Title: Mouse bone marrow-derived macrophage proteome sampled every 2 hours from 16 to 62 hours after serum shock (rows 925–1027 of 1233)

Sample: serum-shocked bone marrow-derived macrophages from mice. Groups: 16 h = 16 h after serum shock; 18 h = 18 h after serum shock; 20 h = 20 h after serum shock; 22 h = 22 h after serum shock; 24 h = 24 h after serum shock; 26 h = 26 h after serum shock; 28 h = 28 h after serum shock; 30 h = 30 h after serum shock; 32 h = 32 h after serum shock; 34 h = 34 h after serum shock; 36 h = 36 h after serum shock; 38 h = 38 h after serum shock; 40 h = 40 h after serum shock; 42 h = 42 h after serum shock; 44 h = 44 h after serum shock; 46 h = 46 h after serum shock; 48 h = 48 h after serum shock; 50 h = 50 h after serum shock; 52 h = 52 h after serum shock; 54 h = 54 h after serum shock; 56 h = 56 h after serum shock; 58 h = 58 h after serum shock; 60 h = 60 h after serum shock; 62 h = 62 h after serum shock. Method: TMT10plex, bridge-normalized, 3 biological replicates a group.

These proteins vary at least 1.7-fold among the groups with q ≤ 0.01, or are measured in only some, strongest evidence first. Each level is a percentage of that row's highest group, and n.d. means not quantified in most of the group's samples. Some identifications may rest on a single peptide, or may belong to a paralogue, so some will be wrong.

gene	name	16 h	18 h	20 h	22 h	24 h	26 h	28 h	30 h	32 h	34 h	36 h	38 h	40 h	42 h	44 h	46 h	48 h	50 h	52 h	54 h	56 h	58 h	60 h	62 h
Smc4	Structural maintenance of chromosomes protein 4	73	86	79	74	85	77	78	78	75	76	71	100	81	71	56	71	65	65	60	58	54	58	54	58
Endog	Endonuclease G, mitochondrial	51	50	46	51	57	63	55	54	55	64	55	59	68	60	66	65	85	100	70	62	76	59	74	79
Pf4	Platelet factor 4	n.d.	83	100	n.d.	70	n.d.	n.d.	n.d.	n.d.	n.d.	n.d.	n.d.	n.d.	n.d.	n.d.	n.d.	n.d.	n.d.	36	n.d.	n.d.	n.d.	n.d.	n.d.
Gas7	Growth arrest-specific protein 7	58	55	45	52	51	49	47	46	39	46	52	58	59	64	64	81	74	75	64	77	66	56	100	85
Kntc1	Kinetochore-associated protein 1	92	91	100	83	88	84	92	90	98	86	79	80	80	74	60	70	75	68	67	69	64	66	47	47
Pdcd2l	Programmed cell death protein 2-like	81	91	93	97	87	100	75	76	79	87	68	76	64	59	57	61	71	61	69	79	71	69	69	59
Abi3	ABI gene family member 3	42	45	49	52	60	51	42	41	45	61	60	46	50	64	72	57	48	50	69	69	66	73	85	100
Dclre1c	Protein artemis	44	52	48	n.d.	60	52	58	n.d.	60	61	73	77	76	n.d.	n.d.	n.d.	73	81	n.d.	n.d.	n.d.	67	n.d.	100
Rfc3	Replication factor C subunit 3	84	89	100	87	95	97	93	85	100	89	83	83	83	75	66	82	65	74	63	70	69	65	51	45
Rgl1	Ral guanine nucleotide dissociation stimulator-like 1	100	87	75	80	85	79	79	61	60	58	46	65	50	50	56	47	56	54	54	61	69	64	52	69
Haus1	HAUS augmin-like complex subunit 1	94	94	85	80	73	100	79	79	81	52	49	80	50	72	42	70	63	69	62	62	54	51	70	55
Cetn3	Centrin-3	90	100	83	90	73	79	59	58	67	63	59	65	53	52	57	50	68	54	52	57	57	60	55	63
Pram1	PML-RARA-regulated adapter molecule 1	84	100	83	88	75	75	68	73	71	66	66	68	68	58	55	67	53	51	61	61	56	47	49	45
Wdr12	Ribosome biogenesis protein WDR12	96	93	100	93	94	86	91	73	93	92	76	83	74	76	76	63	73	73	68	69	68	65	57	74
Colec12	Collectin-12	79	88	100	92	80	72	65	66	59	60	51	67	45	49	62	51	54	53	68	63	66	61	65	58
Slc7a8	Large neutral amino acids transporter small subunit 2	100	76	85	87	74	80	69	62	79	81	66	54	61	66	73	53	73	65	63	58	59	84	37	45
Nudt12	NAD-capped RNA hydrolase NUDT12	n.d.	n.d.	n.d.	n.d.	80	100	85	74	81	n.d.	83	77	70	60	n.d.	n.d.	60	63	59	61	n.d.	66	44	45
Heatr1	HEAT repeat-containing protein 1	98	100	94	80	81	63	76	70	72	73	58	53	59	55	56	50	72	55	62	57	61	64	39	45
Crocc	Rootletin	67	55	54	57	58	63	65	67	65	72	72	67	66	74	83	95	93	73	72	74	73	73	100	78
Snx27	Sorting nexin-27	58	47	59	62	63	52	59	62	62	69	61	70	100	80	70	86	81	70	81	76	78	79	88	82
Aldh1l2	Mitochondrial 10-formyltetrahydrofolate dehydrogenase	54	63	64	65	69	63	72	68	66	75	70	62	76	82	87	80	88	84	87	73	80	86	100	81
Drg1	Developmentally-regulated GTP-binding protein 1	100	90	92	90	85	80	80	74	79	77	75	75	69	69	72	55	73	73	68	71	73	71	49	65
Trpm4	Transient receptor potential cation channel subfamily M member 4	100	86	85	89	78	74	83	77	75	71	68	61	63	74	60	64	57	69	49	61	70	75	54	63
Pdzd11	PDZ domain-containing protein 11	90	100	85	93	63	62	52	53	49	54	39	54	42	46	49	47	40	48	59	51	63	56	55	56
Wdr36	WD repeat domain 36	94	100	95	87	81	83	76	74	79	69	63	66	64	56	61	60	60	58	61	64	64	64	53	62
Pnpla7	Patatin-like phospholipase domain-containing protein 7	51	48	52	50	54	61	70	72	77	77	78	66	71	76	83	73	94	84	96	92	100	93	68	75
Adar	Double-stranded RNA-specific adenosine deaminase	100	81	82	81	73	66	70	75	71	72	70	68	68	55	64	63	61	64	57	56	59	59	59	69
Hook2	Protein Hook homolog 2	55	58	57	62	59	66	71	71	73	75	68	74	69	78	69	100	69	77	75	77	77	80	81	72
Samd4b	Sterile alpha motif domain containing 4B	100	90	96	83	86	85	85	84	77	80	70	71	71	66	68	65	57	66	63	63	71	62	62	58
E9QJX9		100	69	71	78	71	70	67	73	64	n.d.	65	70	62	54	59	54	55	55	47	56	48	50	47	48
Ngdn	Neuroguidin	87	84	90	92	74	80	87	70	74	100	80	68	69	59	74	75	69	52	55	74	48	84	48	51
Rusc2	AP-4 complex accessory subunit RUSC2	93	98	79	92	100	94	87	88	90	78	90	89	84	81	69	77	78	70	68	66	50	71	69	58
Atp6v0c	V-type proton ATPase 16 kDa proteolipid subunit c	55	58	48	48	43	49	46	53	54	58	61	51	51	63	70	52	68	75	65	90	83	98	68	100
Ttc13	Tetratricopeptide repeat domain 13	100	96	96	96	87	83	72	74	77	88	75	67	71	62	74	58	69	61	67	63	69	74	50	72
Slc43a2	Large neutral amino acids transporter small subunit 4	45	43	52	46	48	44	65	60	67	63	66	64	70	75	89	55	81	69	97	81	100	77	58	68
Slc25a3	Solute carrier family 25 member 3	53	50	51	60	58	63	54	50	63	57	66	67	64	68	66	73	70	85	74	73	73	76	79	100
Col6a1	Collagen alpha-1(VI) chain	98	91	100	94	100	79	59	63	56	n.d.	71	60	54	58	79	52	66	62	72	72	51	70	97	75
H3-5	Histone H3.3C	62	58	53	60	47	56	57	65	72	67	57	81	76	64	69	91	89	100	74	77	74	81	96	80
Cryzl2	Quinone oxidoreductase-like protein 2	55	50	57	54	64	62	63	63	63	62	68	73	76	75	76	76	81	93	71	83	72	75	95	100
Trpm2	Transient receptor potential cation channel subfamily M member 2	100	n.d.	n.d.	83	n.d.	60	n.d.	n.d.	n.d.	48	50	n.d.	46	n.d.	33	30	32	n.d.	n.d.	n.d.	n.d.	n.d.	n.d.	n.d.
Rpa1	Replication protein A 70 kDa DNA-binding subunit	84	89	100	89	97	85	91	78	83	78	88	87	89	73	63	74	73	64	67	66	66	64	55	55
Rnf128	E3 ubiquitin-protein ligase RNF128	n.d.	100	86	76	71	n.d.	n.d.	n.d.	n.d.	n.d.	n.d.	n.d.	37	n.d.	n.d.	n.d.	43	n.d.	40	n.d.	n.d.	n.d.	n.d.	n.d.
Gabarapl1	Gamma-aminobutyric acid receptor-associated protein-like 1	58	57	54	41	61	68	78	81	78	92	82	83	63	81	68	82	90	93	82	92	98	81	100	97
Rcan1	Calcipressin-1	100	69	80	86	70	68	n.d.	60	n.d.	43	n.d.	n.d.	47	47	58	66	68	n.d.	63	58	52	52	81	71
Fndc3b	Fibronectin type III domain-containing protein 3B	98	98	100	88	77	74	78	77	81	78	79	67	57	69	71	66	71	67	66	63	75	79	53	68
Stoml2	Stomatin-like protein 2, mitochondrial	62	65	64	61	64	63	67	70	64	56	69	68	71	72	67	83	72	87	79	80	81	82	100	82
Dus2	tRNA-dihydrouridine(20) synthase [NAD(P)+]-like	77	100	73	80	76	63	68	73	73	65	55	69	58	67	55	55	68	66	59	62	59	67	55	50
Prkab2	5'-AMP-activated protein kinase subunit beta-2	62	62	62	66	70	67	69	71	72	54	79	74	80	77	80	78	72	81	90	85	80	40	100	87
Plbd1	Phospholipase B-like 1	58	80	60	62	44	62	59	53	47	40	49	53	52	64	49	84	58	58	80	81	81	75	100	78
Pdk2	[Pyruvate dehydrogenase (acetyl-transferring)] kinase isozyme 2, mitochondrial	45	43	50	48	44	50	n.d.	61	55	72	57	n.d.	61	95	75	81	71	n.d.	75	87	89	100	80	81
Bicdl2	BICD family-like cargo adapter 2	n.d.	n.d.	n.d.	n.d.	n.d.	n.d.	100	n.d.	37	n.d.	71	97	78	n.d.	n.d.	n.d.	n.d.	73	n.d.	n.d.	n.d.	n.d.	n.d.	100
Cflar	CASP8 and FADD-like apoptosis regulator	100	97	94	87	89	83	n.d.	78	n.d.	69	n.d.	n.d.	66	59	55	59	69	n.d.	56	55	66	62	46	63
Gvin1	Interferon-induced very large GTPase 1	100	71	77	78	72	68	70	77	66	63	70	71	60	50	67	57	63	67	55	55	57	63	59	61
Apbb2	Amyloid beta precursor protein binding family B member 2	93	100	80	74	69	74	62	72	64	78	68	66	55	52	67	69	62	60	53	48	47	63	62	52
Rad51c	DNA repair protein RAD51 homolog 3	n.d.	n.d.	n.d.	n.d.	n.d.	100	90	92	98	60	83	100	n.d.	66	n.d.	n.d.	n.d.	80	n.d.	64	57	50	n.d.	n.d.
Flrt2	Leucine-rich repeat transmembrane protein FLRT2	n.d.	n.d.	n.d.	n.d.	90	81	100	n.d.	80	n.d.	60	68	46	n.d.	n.d.	n.d.	37	45	n.d.	n.d.	n.d.	n.d.	n.d.	37
Spn	Leukosialin	100	84	62	99	72	58	88	91	80	80	84	80	79	78	65	87	65	60	59	65	55	64	48	47
Abca9	ATP-binding cassette sub-family A member 9	51	64	45	61	58	66	58	58	70	63	68	71	72	76	77	74	86	81	91	95	87	78	89	100
Sco2	Protein SCO2 homolog, mitochondrial	60	59	53	63	54	73	61	66	62	60	67	81	73	78	68	82	65	76	89	80	82	69	100	91
Usp36	Ubiquitin carboxyl-terminal hydrolase 36	n.d.	n.d.	n.d.	n.d.	n.d.	n.d.	n.d.	n.d.	n.d.	n.d.	n.d.	n.d.	n.d.	100	n.d.	n.d.	37	n.d.	n.d.	54	n.d.	n.d.	n.d.	n.d.
Anapc16	Anaphase-promoting complex subunit 16	92	90	76	100	n.d.	n.d.	n.d.	81	n.d.	64	n.d.	n.d.	n.d.	60	64	68	n.d.	n.d.	57	62	59	40	66	n.d.
Oxct1	Succinyl-CoA:3-ketoacid coenzyme A transferase 1, mitochondrial	55	60	59	63	67	69	66	64	67	65	78	73	80	91	83	84	90	87	82	83	84	75	100	90
P3h1	Prolyl 3-hydroxylase 1	65	70	81	100	70	80	62	65	61	56	76	64	53	52	61	53	46	52	75	48	58	48	81	51
Ddx18	ATP-dependent RNA helicase DDX18	100	98	99	92	87	80	78	75	79	70	69	65	66	71	61	67	64	63	63	54	61	65	59	55
Fancb	Fanconi anemia group B protein homolog	n.d.	n.d.	n.d.	n.d.	n.d.	n.d.	50	45	49	n.d.	46	49	n.d.	57	n.d.	n.d.	n.d.	46	n.d.	100	n.d.	62	n.d.	n.d.
N4bp2l2	NEDD4-binding protein 2-like 2	38	n.d.	n.d.	50	47	40	46	45	40	n.d.	57	59	55	n.d.	55	100	63	55	n.d.	n.d.	n.d.	n.d.	n.d.	57
Qpct	Glutaminyl-peptide cyclotransferase	93	n.d.	n.d.	100	83	89	79	67	71	n.d.	49	49	57	n.d.	41	46	53	55	n.d.	n.d.	n.d.	n.d.	53	56
Stx6	Syntaxin-6	50	56	48	48	55	73	51	56	51	51	52	61	68	71	73	65	58	75	75	74	73	73	95	100
Pold4	DNA polymerase delta subunit 4	44	49	38	43	40	55	57	60	61	59	52	85	62	76	68	95	44	100	87	80	71	70	80	75
COA4	Cytochrome c oxidase assembly factor 4 homolog, mitochondrial	55	66	71	63	39	51	74	61	60	77	40	74	69	65	57	n.d.	78	68	75	93	93	100	86	95
Slfn5	Schlafen family member 5	100	61	75	71	63	55	67	69	57	57	59	58	58	48	57	52	55	51	58	57	63	65	44	57
Sh3bp5	SH3 domain-binding protein 5	81	94	61	64	65	53	51	55	49	43	54	65	62	58	57	56	55	77	76	86	62	58	75	100
Oas1a	2'-5'-oligoadenylate synthase 1A	100	93	84	83	82	70	80	70	81	70	78	65	60	62	63	51	59	56	60	68	63	59	47	45
Plekhm2	Pleckstrin homology domain-containing family M member 2	62	48	61	68	63	80	79	80	81	77	86	89	84	83	94	73	84	83	94	84	91	92	86	100
Csde1	Cold shock domain-containing protein E1	91	98	92	100	80	81	65	62	67	58	64	66	65	66	66	73	52	58	56	53	61	61	83	72
Pde7b	3',5'-cyclic-AMP phosphodiesterase 7B	43	37	42	43	n.d.	n.d.	n.d.	55	n.d.	52	n.d.	n.d.	n.d.	70	57	59	n.d.	n.d.	93	99	72	100	56	n.d.
Mettl25	Probable methyltransferase-like protein 25	86	76	85	65	75	86	88	70	100	92	85	64	78	n.d.	63	43	80	62	n.d.	n.d.	n.d.	99	40	47
Mob1b	MOB kinase activator 1B	99	100	90	82	92	86	81	73	77	82	64	73	66	63	66	52	67	68	62	65	70	71	59	66
Dld	Dihydrolipoyl dehydrogenase, mitochondrial	45	49	44	54	45	63	46	43	46	48	63	62	71	65	74	76	61	63	60	63	60	64	100	92
Lamtor1	Ragulator complex protein LAMTOR1	46	56	56	52	61	65	58	57	68	59	55	67	61	69	65	66	77	77	72	73	75	73	82	100
Tbc1d25	TBC1 domain family member 25	91	100	86	84	81	77	82	81	81	81	69	83	78	73	66	62	58	56	71	68	73	75	65	56
Tfrc	Transferrin receptor protein 1	59	74	69	83	62	77	54	60	56	46	56	54	58	65	57	60	71	74	73	87	78	78	82	100
Nadk	NAD kinase	100	88	79	78	64	64	62	62	62	61	68	52	64	69	73	72	86	74	70	82	98	78	59	75
Sdad1	Protein SDA1 homolog	94	100	92	89	86	74	70	71	64	64	61	56	58	61	58	58	60	51	65	65	65	62	64	75
C4b	Complement C4-B	97	90	73	91	63	78	48	39	39	41	50	52	51	51	43	48	40	55	75	73	65	85	65	100
Atp2b1	Plasma membrane calcium-transporting ATPase 1	50	55	58	56	65	59	65	53	60	56	71	69	71	77	78	76	72	78	79	77	86	75	77	100
Vmac	Vimentin-type intermediate filament-associated coiled-coil protein	50	47	42	n.d.	n.d.	61	n.d.	52	54	58	n.d.	68	63	58	n.d.	n.d.	77	67	84	89	86	93	100	89
Atp6ap2	Renin receptor	100	98	96	88	77	79	76	79	72	62	65	72	59	66	56	64	60	70	67	65	68	67	72	76
Adi1	Acireductone dioxygenase	50	57	56	54	72	81	82	77	80	89	90	79	94	70	92	90	87	95	88	72	96	100	95	83
Arap3	Arf-GAP with Rho-GAP domain, ANK repeat and PH domain-containing protein 3	89	82	91	98	96	100	86	86	86	84	85	80	77	72	74	71	70	66	53	67	63	64	59	51
Maoa	Amine oxidase [flavin-containing] A	59	50	55	63	63	62	62	72	69	71	74	70	70	80	91	77	91	78	74	83	100	92	75	91
Sp4	Transcription factor Sp4	55	65	62	58	53	54	67	81	69	73	78	78	66	100	67	n.d.	82	89	82	88	84	85	99	80
Ebna1bp2	Probable rRNA-processing protein EBP2	100	91	85	95	91	96	77	77	74	57	79	84	73	73	72	76	67	67	66	68	60	60	82	72
Rrp1	Ribosomal RNA processing protein 1 homolog A	100	100	88	81	89	84	64	56	64	59	55	69	63	61	65	53	71	71	81	79	67	67	64	77
Med29	Mediator of RNA polymerase II transcription subunit 29	93	96	100	n.d.	68	70	71	80	70	66	43	71	61	64	n.d.	n.d.	47	61	78	80	70	77	75	85
Cdkn2c	Cyclin-dependent kinase 4 inhibitor C	52	60	60	60	63	69	63	66	64	67	55	81	72	82	76	78	91	81	89	93	89	90	100	98
Nectin2	Nectin-2	54	60	63	65	65	65	70	74	61	71	n.d.	75	73	80	98	100	76	91	83	86	81	65	85	89
Crlf2	Cytokine receptor-like factor 2	94	96	100	97	86	81	75	65	68	67	67	62	68	63	64	55	65	63	66	65	58	68	61	64
B3gnt3	N-acetyllactosaminide beta-1,3-N-acetylglucosaminyltransferase 3	n.d.	67	90	n.d.	94	99	100	85	100	97	84	85	91	54	n.d.	n.d.	n.d.	59	58	59	54	54	40	54
Znf740	Zinc finger protein 740	50	46	57	49	58	52	59	n.d.	73	75	70	n.d.	78	91	78	n.d.	89	n.d.	100	85	86	84	75	n.d.
Apba1	Amyloid-beta A4 precursor protein-binding family A member 1	55	53	66	57	52	58	73	67	68	69	76	62	60	75	57	83	70	66	100	80	87	80	93	88
Arl4c	ADP-ribosylation factor-like protein 4C	70	75	89	86	87	100	93	87	99	99	74	74	72	67	80	40	75	62	81	67	69	76	71	71
Slc6a8	Sodium- and chloride-dependent creatine transporter 1	n.d.	66	76	92	100	n.d.	n.d.	83	n.d.	n.d.	n.d.	n.d.	n.d.	44	51	46	n.d.	n.d.	57	42	49	n.d.	49	57